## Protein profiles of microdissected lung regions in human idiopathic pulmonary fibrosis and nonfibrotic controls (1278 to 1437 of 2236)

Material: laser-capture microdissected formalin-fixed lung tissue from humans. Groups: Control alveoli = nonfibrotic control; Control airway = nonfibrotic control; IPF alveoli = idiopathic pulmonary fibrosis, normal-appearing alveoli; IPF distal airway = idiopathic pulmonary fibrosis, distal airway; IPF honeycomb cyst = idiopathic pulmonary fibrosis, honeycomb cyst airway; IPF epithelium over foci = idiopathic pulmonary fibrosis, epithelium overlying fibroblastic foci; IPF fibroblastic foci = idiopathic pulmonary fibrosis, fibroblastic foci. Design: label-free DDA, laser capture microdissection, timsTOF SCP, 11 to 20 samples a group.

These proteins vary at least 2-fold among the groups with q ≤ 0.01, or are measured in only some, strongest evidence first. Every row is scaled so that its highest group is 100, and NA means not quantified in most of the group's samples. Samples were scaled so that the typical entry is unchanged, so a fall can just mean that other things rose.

| gene | accession | protein name | Control alveoli | Control airway | IPF alveoli | IPF distal airway | IPF honeycomb cyst | IPF epithelium over foci | IPF fibroblastic foci |
| --- | --- | --- | --- | --- | --- | --- | --- | --- | --- |
| DCLK1 | O15075 | Serine/threonine-protein kinase DCLK1 | NA | NA | 100 | NA | 17 | 34 | 23 |
| CDK5RAP3 | Q96JB5 | CDK5 regulatory subunit-associated protein 3 | NA | 47 | NA | 100 | 79 | NA | 23 |
| TXNDC17 | Q9BRA2 | Thioredoxin domain-containing protein 17 | 32 | 30 | 45 | 64 | 100 | 71 | 65 |
| CDC42 | P60953 | Cell division control protein 42 homolog | 51 | 28 | 54 | 39 | 51 | 45 | 100 |
| TUFT1 | Q9NNX1 | Tuftelin | 100 | 20 | 98 | 16 | 18 | 26 | NA |
| ACSL3 | O95573 | Fatty acid CoA ligase Acsl3 | NA | 23 | NA | 100 | 87 | 64 | 80 |
| STAU1 | O95793 | Double-stranded RNA-binding protein Staufen homolog 1 | NA | 73 | NA | 100 | 89 | 88 | 23 |
| APOH | P02749 | Beta-2-glycoprotein 1 | 34 | NA | 80 | 27 | 36 | 100 | 84 |
| LZTFL1 | Q9NQ48 | Leucine zipper transcription factor-like protein 1 | NA | 73 | NA | 100 | 56 | NA | NA |
| MTDH | Q86UE4 | Protein LYRIC | 36 | 44 | 37 | 48 | 52 | 43 | 100 |
| PSMD6 | Q15008 | 26S proteasome non-ATPase regulatory subunit 6 | 100 | 20 | 13 | 70 | 81 | 30 | 52 |
| RAB8B | Q92930 | Ras-related protein Rab-8B | 100 | NA | 84 | NA | NA | 35 | 46 |
| MYO1G | B0I1T2 | Unconventional myosin-Ig | NA | NA | 51 | 25 | 12 | 100 | NA |
| PDIA5 | Q14554 | Protein disulfide-isomerase A5 | NA | NA | NA | 30 | 28 | NA | 100 |
| RPS2 | P15880 | Small ribosomal subunit protein uS5 | 29 | 42 | 66 | 58 | 68 | 58 | 100 |
| MAOA | P21397 | Amine oxidase [flavin-containing] A | 100 | 75 | 92 | 52 | 53 | 48 | 44 |
| SRC | P12931 | Proto-oncogene tyrosine-protein kinase Src | 92 | 56 | 89 | 50 | 45 | 100 | 40 |
| SRSF6 | Q13247 | Serine/arginine-rich splicing factor 6 | 62 | 100 | 58 | 85 | 84 | 89 | 42 |
| FYCO1 | Q9BQS8 | FYVE and coiled-coil domain-containing protein 1 | 100 | 24 | 7 | 59 | 98 | 9 | 27 |
| C1orf87 | Q8N0U7 | Uncharacterized protein C1orf87 | NA | 75 | NA | 100 | 29 | NA | NA |
| TTR | P02766 | Transthyretin | NA | NA | 33 | 25 | 28 | 27 | 100 |
| DYNC1LI1 | Q9Y6G9 | Cytoplasmic dynein 1 light intermediate chain 1 | NA | 50 | 61 | 100 | 78 | 67 | 33 |
| STX7 | O15400 | Syntaxin-7 | 100 | 72 | 92 | 58 | 43 | 70 | 54 |
| FAHD1 | Q6P587 | Oxaloacetate tautomerase FAHD1, mitochondrial | NA | NA | 100 | 20 | 21 | 12 | 76 |
| YIF1A | O95070 | Protein YIF1A | NA | 84 | 60 | 49 | 51 | 100 | 34 |
| GDPD3 | Q7L5L3 | Lysophospholipase D GDPD3 | 100 | 39 | 95 | 20 | 29 | 84 | NA |
| TXNL1 | O43396 | Thioredoxin-like protein 1 | 44 | 62 | 42 | 87 | 89 | 49 | 100 |
| CD2BP2 | O95400 | CD2 antigen cytoplasmic tail-binding protein 2 | NA | 79 | NA | 100 | 85 | 36 | NA |
| COL4A3 | Q01955 | Collagen alpha-3(IV) chain | 100 | NA | 81 | NA | NA | 26 | 16 |
| NUMB | P49757 | Protein numb homolog | NA | NA | 100 | 100 | 75 | NA | 40 |
| ALPL | P05186 | Alkaline phosphatase, tissue-nonspecific isozyme | NA | NA | 68 | 18 | NA | 100 | NA |
| HMOX2 | P30519 | Heme oxygenase 2 | NA | 25 | 38 | 100 | 81 | 95 | 32 |
| DAG1 | Q14118 | Dystroglycan 1 | NA | NA | NA | 17 | 20 | NA | 100 |
| CD109 | Q6YHK3 | CD109 antigen | 95 | 45 | 100 | NA | 21 | 41 | 16 |
| PRG2 | P13727 | Bone marrow proteoglycan | NA | NA | 63 | 5 | 37 | 100 | 62 |
| STT3B | Q8TCJ2 | Dolichyl-diphosphooligosaccharide--protein glycosyltransferase subunit STT3B | 40 | 70 | 41 | 54 | 100 | 86 | 39 |
| SCAMP3 | O14828 | Secretory carrier-associated membrane protein 3 | 82 | 67 | 72 | 27 | 59 | 100 | 37 |
| RHOT2 | Q8IXI1 | Mitochondrial Rho GTPase 2 | NA | 86 | NA | 97 | 100 | 96 | 35 |
| HDGFL3 | Q9Y3E1 | Hepatoma-derived growth factor-related protein 3 | NA | NA | NA | 100 | 73 | NA | 7 |
| RAB27A | P51159 | Ras-related protein Rab-27A | 42 | 25 | 39 | 84 | 100 | 46 | 90 |
| PABPC1 | P11940 | Polyadenylate-binding protein 1 | 100 | 42 | 38 | 37 | 29 | 32 | 23 |
| MLF1 | P58340 | Myeloid leukemia factor 1 | NA | 84 | NA | 100 | 26 | NA | NA |
| AKR7A2 | O43488 | Aflatoxin B1 aldehyde reductase member 2 | 36 | 100 | 50 | 84 | 61 | 40 | 41 |
| YBX1 | P67809 | Y-box-binding protein 1 | 41 | 45 | 52 | 72 | 82 | 61 | 100 |
| PTPN6 | P29350 | Tyrosine-protein phosphatase non-receptor type 6 | 92 | 25 | 55 | 26 | 37 | 100 | 36 |
| SERBP1 | Q8NC51 | SERPINE1 mRNA-binding protein 1 | 39 | 67 | 34 | 100 | 81 | 45 | 74 |
| CAPZA2 | P47755 | F-actin-capping protein subunit alpha-2 | 86 | 58 | 100 | 55 | 50 | 64 | 97 |
| MCCC1 | Q96RQ3 | Methylcrotonoyl-CoA carboxylase subunit alpha, mitochondrial | NA | 83 | NA | 100 | 87 | NA | 21 |
| CHMP2B | Q9UQN3 | Charged multivesicular body protein 2b | NA | 76 | NA | 100 | 71 | 75 | 24 |
| DLG1 | Q12959 | Disks large homolog 1 | 31 | 66 | 27 | 100 | 74 | 57 | 32 |
| CRYBG1 | Q9Y4K1 | Beta/gamma crystallin domain-containing protein 1 | NA | NA | 83 | NA | NA | 100 | 22 |
| HSBP1 | O75506 | Heat shock factor-binding protein 1 | NA | NA | NA | 100 | 63 | NA | 21 |
| TOMM20 | Q15388 | Mitochondrial import receptor subunit TOM20 homolog | 95 | 100 | 91 | 70 | 61 | 81 | 41 |
| SPACA9 | Q96E40 | Sperm acrosome-associated protein 9 | NA | 86 | NA | 100 | 36 | NA | NA |
| ARFGAP2 | Q8N6H7 | ADP-ribosylation factor GTPase-activating protein 2 | NA | 39 | NA | 51 | 62 | 51 | 100 |
| LRRC59 | Q96AG4 | Leucine-rich repeat-containing protein 59 | NA | 29 | NA | 66 | 62 | NA | 100 |
| KLK10 | O43240 | Kallikrein-10 | 100 | 48 | 54 | 15 | 16 | 38 | NA |
| MARS1 | P56192 | Methionine--tRNA ligase, cytoplasmic | NA | 72 | NA | 100 | 98 | 47 | 38 |
| PPP1R12C | Q9BZL4 | Protein phosphatase 1 regulatory subunit 12C | NA | NA | 73 | 25 | 40 | 70 | 100 |
| ARF4 | P18085 | ADP-ribosylation factor 4 | 50 | 68 | 42 | 65 | 100 | 94 | 93 |
| DDX19A | Q9NUU7 | ATP-dependent RNA helicase DDX19A | NA | 44 | NA | 71 | 100 | 24 | 81 |
| GNAS | Q5JWF2 | Guanine nucleotide-binding protein G(s) subunit alpha isoforms XLas | 88 | 53 | 80 | 45 | 45 | 68 | 100 |
| DOCK9 | Q9BZ29 | Dedicator of cytokinesis protein 9 | NA | NA | 11 | 100 | 16 | NA | NA |
| TOMM70 | O94826 | Mitochondrial import receptor subunit TOM70 | 48 | 78 | 51 | 89 | 100 | 59 | 39 |
| ATP6V1B2 | P21281 | V-type proton ATPase subunit B, brain isoform | 80 | 58 | 84 | 42 | 52 | 100 | 45 |
| HSPA2 | P54652 | Heat shock-related 70 kDa protein 2 | 50 | 52 | 33 | 66 | 26 | 41 | 100 |
| ABHD11 | Q8NFV4 | sn-1-specific diacylglycerol lipase ABHD11 | NA | 93 | NA | 100 | 69 | 24 | NA |
| ACADSB | P45954 | Short/branched chain specific acyl-CoA dehydrogenase, mitochondrial | NA | 90 | 50 | 92 | 100 | 47 | 34 |
| IGFBP7 | Q16270 | Insulin-like growth factor-binding protein 7 | NA | 66 | 92 | 64 | 22 | 60 | 100 |
| WAS | P42768 | Actin nucleation-promoting factor WAS | NA | NA | 100 | NA | NA | NA | 24 |
| THBS1 | P07996 | Thrombospondin-1 | NA | NA | 24 | NA | NA | 19 | 100 |
| THNSL1 | Q8IYQ7 | Threonine synthase-like 1 | NA | 5 | NA | 43 | 100 | NA | NA |
| LPCAT2 | Q7L5N7 | Lysophosphatidylcholine acyltransferase 2 | 100 | 25 | 23 | 59 | 49 | 98 | 30 |
| CD36 | P16671 | Platelet glycoprotein 4 | 100 | NA | 63 | NA | NA | NA | 22 |
| UBQLN1 | Q9UMX0 | Ubiquilin-1 | NA | NA | NA | 100 | 82 | 25 | NA |
| LYN | P07948 | Tyrosine-protein kinase Lyn | 30 | 100 | 32 | 21 | 25 | 23 | 12 |
| CCDC124 | Q96CT7 | Coiled-coil domain-containing protein 124 | 65 | 100 | 76 | 63 | 70 | 75 | 43 |
| SCPEP1 | Q9HB40 | Retinoid-inducible serine carboxypeptidase | 43 | 72 | 29 | 100 | 66 | 33 | 28 |
| RPL35 | P42766 | Large ribosomal subunit protein uL29 | 44 | 45 | 42 | 71 | 65 | 54 | 100 |
| TM9SF4 | Q92544 | Transmembrane 9 superfamily member 4 | NA | 70 | 31 | 85 | 100 | 63 | 17 |
| KPNA3 | O00505 | Importin subunit alpha-4 | NA | 42 | 100 | 46 | 41 | 33 | NA |
| PLS1 | Q14651 | Plastin-1 | NA | 30 | NA | 100 | 88 | 15 | NA |
| RAB8A | P61006 | Ras-related protein Rab-8A | NA | NA | 55 | 35 | 94 | 64 | 100 |
| HSP90B1 | P14625 | Endoplasmin | 42 | 48 | 48 | 55 | 59 | 83 | 100 |
| COPG1 | Q9Y678 | Coatomer subunit gamma-1 | 24 | 37 | 38 | 70 | 81 | 66 | 100 |
| DYNLL2 | Q96FJ2 | Dynein light chain 2, cytoplasmic | NA | NA | NA | 30 | NA | NA | 100 |
| HBG1 | P69891 | Hemoglobin subunit gamma-1 | 43 | 17 | 100 | 18 | 16 | 78 | 47 |
| ERICH3 | Q5RHP9 | Glutamate-rich protein 3 | NA | 85 | NA | 100 | 44 | NA | NA |
| RRAGC | Q9HB90 | Ras-related GTP-binding protein C | NA | 23 | NA | 100 | 84 | NA | 72 |
| ELAVL1 | Q15717 | ELAV-like protein 1 | 51 | 100 | 50 | 80 | 68 | 59 | 45 |
| SDSL | Q96GA7 | Serine dehydratase-like | NA | NA | NA | NA | 6 | 100 | NA |
| COL21A1 | Q96P44 | Collagen alpha-1(XXI) chain | 78 | 33 | NA | 22 | NA | NA | 100 |
| CA3 | P07451 | Carbonic anhydrase 3 | NA | 10 | 88 | 10 | 8 | 35 | 100 |
| GPX4 | P36969 | Phospholipid hydroperoxide glutathione peroxidase GPX4 | NA | 65 | 21 | 91 | 100 | 41 | 55 |
| SAMM50 | Q9Y512 | Sorting and assembly machinery component 50 homolog | NA | 65 | NA | 100 | 97 | 33 | 30 |
| RPL19 | P84098 | Large ribosomal subunit protein eL19 | 41 | 61 | 46 | 72 | 80 | 70 | 100 |
| RPL9 | P32969 | Large ribosomal subunit protein uL6 | NA | 49 | 41 | 61 | 69 | 41 | 100 |
| CCP110 | O43303 | Centriolar coiled-coil protein of 110 kDa | NA | 100 | NA | 39 | 14 | NA | NA |
| CCDC50 | Q8IVM0 | Coiled-coil domain-containing protein 50 | NA | NA | 92 | NA | 29 | 67 | 100 |
| APPL1 | Q9UKG1 | DCC-interacting protein 13-alpha | NA | 27 | 85 | 31 | 60 | 100 | 74 |
| BAIAP2 | Q9UQB8 | BAR/IMD domain-containing adapter protein 2 | NA | 54 | NA | 99 | 100 | 30 | NA |
| PAK2 | Q13177 | Serine/threonine-protein kinase PAK 2 | 36 | 35 | 41 | 95 | 74 | 44 | 100 |
| ATP5PB | P24539 | ATP synthase peripheral stalk subunit b, mitochondrial | 50 | 72 | 32 | 100 | 69 | 59 | 67 |
| PSMD13 | Q9UNM6 | 26S proteasome non-ATPase regulatory subunit 13 | NA | 51 | 19 | 87 | 94 | 60 | 100 |
| IGHV1-18 | A0A0C4DH31 | Immunoglobulin heavy variable 1-18 | 35 | 19 | 100 | 40 | 58 | 88 | 90 |
| CACYBP | Q9HB71 | Calcyclin-binding protein | NA | 48 | 25 | 100 | 98 | 32 | 51 |
| SUPT6H | Q7KZ85 | Transcription elongation factor SPT6 | NA | 100 | NA | 11 | 9 | 30 | NA |
| HSD17B11 | Q8NBQ5 | Estradiol 17-beta-dehydrogenase 11 | 43 | 100 | 44 | 39 | 89 | 70 | 26 |
| LMNB2 | Q03252 | Lamin-B2 | 66 | 100 | 58 | 68 | 47 | 63 | 30 |
| FXR1 | P51114 | RNA-binding protein FXR1 | NA | 100 | 36 | 89 | 75 | 38 | 34 |
| IL36G | Q9NZH8 | Interleukin-36 gamma | 100 | 39 | 39 | 23 | 16 | 26 | 21 |
| RAI14 | Q9P0K7 | Ankycorbin | 100 | 17 | 48 | 18 | 20 | 29 | 12 |
| CDC73 | Q6P1J9 | Parafibromin | NA | 100 | NA | 21 | 15 | 68 | 28 |
| UBE2L3 | P68036 | Ubiquitin-conjugating enzyme E2 L3 | NA | 38 | 33 | 41 | 49 | 100 | 22 |
| VPS52 | Q8N1B4 | Vacuolar protein sorting-associated protein 52 homolog | NA | 24 | NA | 23 | 54 | 23 | 100 |
| ACAA2 | P42765 | 3-ketoacyl-CoA thiolase, mitochondrial | 86 | 45 | 98 | 36 | 53 | 79 | 100 |
| SUMO1 | P63165 | Small ubiquitin-related modifier 1 | NA | 94 | NA | 68 | 100 | 86 | 27 |
| NFKB1 | P19838 | Nuclear factor NF-kappa-B p105 subunit | NA | NA | NA | 14 | 16 | 100 | 18 |
| POLR2B | P30876 | DNA-directed RNA polymerase II subunit RPB2 | NA | 86 | 37 | 100 | 94 | 56 | NA |
| DDX42 | Q86XP3 | ATP-dependent RNA helicase DDX42 | NA | 33 | NA | 100 | 75 | 18 | NA |
| STAM2 | O75886 | Signal transducing adapter molecule 2 | NA | NA | NA | 100 | 77 | 27 | 24 |
| TRIM21 | P19474 | E3 ubiquitin-protein ligase TRIM21 | NA | NA | NA | 8 | 13 | 100 | NA |
| ORM1 | P02763 | Alpha-1-acid glycoprotein 1 | 74 | 24 | 38 | 24 | 47 | 45 | 100 |
| AIP | O00170 | AH receptor-interacting protein | 94 | 61 | 100 | 32 | 65 | 66 | 50 |
| DCAF1 | Q9Y4B6 | DDB1- and CUL4-associated factor 1 | NA | NA | NA | 26 | NA | NA | 100 |
| RAD50 | Q92878 | DNA repair protein RAD50 | NA | 39 | NA | 100 | 48 | 14 | 17 |
| APEX1 | P27695 | DNA repair nuclease/redox regulator APEX1 | NA | 70 | 31 | 94 | 87 | 97 | 100 |
| PLAA | Q9Y263 | Phospholipase A-2-activating protein | NA | 25 | NA | 75 | 100 | 39 | 22 |
| SLC25A12 | O75746 | Electrogenic aspartate/glutamate antiporter SLC25A12, mitochondrial | NA | 80 | 44 | 96 | 100 | 42 | 87 |
| MCAM | P43121 | Cell surface glycoprotein MUC18 | 35 | NA | 39 | NA | NA | 10 | 100 |
| TEKT1 | Q969V4 | Tektin-1 | NA | 91 | NA | 100 | 23 | NA | NA |
| KPNA1 | P52294 | Importin subunit alpha-5 | NA | 62 | NA | 100 | 81 | 43 | 35 |
| SPNS1 | Q9H2V7 | Protein spinster homolog 1 | NA | NA | NA | 22 | 31 | 100 | 36 |
| SYAP1 | Q96A49 | Synapse-associated protein 1 | NA | NA | NA | 100 | 64 | NA | 29 |
| DMTN | Q08495 | Dematin | NA | 55 | 100 | 41 | 21 | 80 | NA |
| GPX1 | P07203 | Glutathione peroxidase 1 | 47 | 41 | 78 | 37 | 49 | 100 | 51 |
| DNAJC8 | O75937 | DnaJ homolog subfamily C member 8 | NA | 34 | NA | 67 | 71 | 28 | 100 |
| CFAP53 | Q96M91 | Cilia- and flagella-associated protein 53 | NA | 12 | NA | 100 | 44 | NA | NA |
| STK24 | Q9Y6E0 | Serine/threonine-protein kinase 24 | NA | 29 | 20 | 100 | 91 | 23 | 77 |
| HSDL2 | Q6YN16 | Hydroxysteroid dehydrogenase-like protein 2 | 92 | 100 | 78 | 72 | 66 | 70 | 35 |
| PFDN1 | O60925 | Prefoldin subunit 1 | NA | 68 | 37 | 69 | 66 | 60 | 100 |
| SEC13 | P55735 | Protein SEC13 homolog | NA | 48 | 39 | 59 | 75 | 48 | 100 |
| PARP4 | Q9UKK3 | Protein mono-ADP-ribosyltransferase PARP4 | NA | NA | NA | 74 | 100 | 16 | NA |
| CKAP5 | Q14008 | Cytoskeleton-associated protein 5 | NA | NA | NA | 100 | 91 | NA | 11 |
| MPO | P05164 | Myeloperoxidase | 100 | 17 | 62 | 15 | 15 | 26 | 55 |
| ACOX1 | Q15067 | Peroxisomal acyl-coenzyme A oxidase 1 | NA | NA | 76 | NA | 16 | 100 | NA |
| SEPHS1 | P49903 | Selenide, water dikinase 1 | 56 | 70 | 55 | 100 | 94 | 82 | 44 |
| DDX39B | Q13838 | Spliceosome RNA helicase DDX39B | 50 | 97 | 49 | 100 | 79 | 57 | 60 |
| WDFY1 | Q8IWB7 | WD repeat and FYVE domain-containing protein 1 | NA | NA | 100 | 35 | 36 | 81 | 87 |
| NDUFA10 | O95299 | NADH dehydrogenase [ubiquinone] 1 alpha subcomplex subunit 10, mitochondrial | NA | NA | NA | 98 | 100 | NA | 36 |
| FKBP5 | Q13451 | Peptidyl-prolyl cis-trans isomerase FKBP5 | NA | NA | 17 | 59 | 39 | 48 | 100 |
| GPD1L | Q8N335 | Glycerol-3-phosphate dehydrogenase 1-like protein | 49 | 76 | 44 | 100 | 96 | 33 | 70 |
| EXOSC3 | Q9NQT5 | Exosome complex component RRP40 | NA | 46 | NA | 18 | 13 | 100 | NA |
| ALAD | P13716 | Delta-aminolevulinic acid dehydratase | 100 | 52 | 91 | 33 | 26 | 73 | 35 |
| RAB3GAP2 | Q9H2M9 | Rab3 GTPase-activating protein non-catalytic subunit | NA | NA | NA | 14 | 22 | NA | 100 |
| PRPSAP2 | O60256 | Phosphoribosyl pyrophosphate synthase-associated protein 2 | NA | 100 | 58 | 73 | 50 | 36 | NA |
| SARNP | P82979 | SAP domain-containing ribonucleoprotein | 36 | 100 | 42 | 97 | 77 | 56 | 53 |
| ADPGK | Q9BRR6 | ADP-dependent glucokinase | 88 | 91 | 77 | 62 | 30 | 100 | NA |
| THYN1 | Q9P016 | Thymocyte nuclear protein 1 | NA | 71 | NA | 100 | 61 | NA | 26 |
| MICAL2 | O94851 | [F-actin]-monooxygenase MICAL2 | NA | NA | NA | 100 | NA | NA | 36 |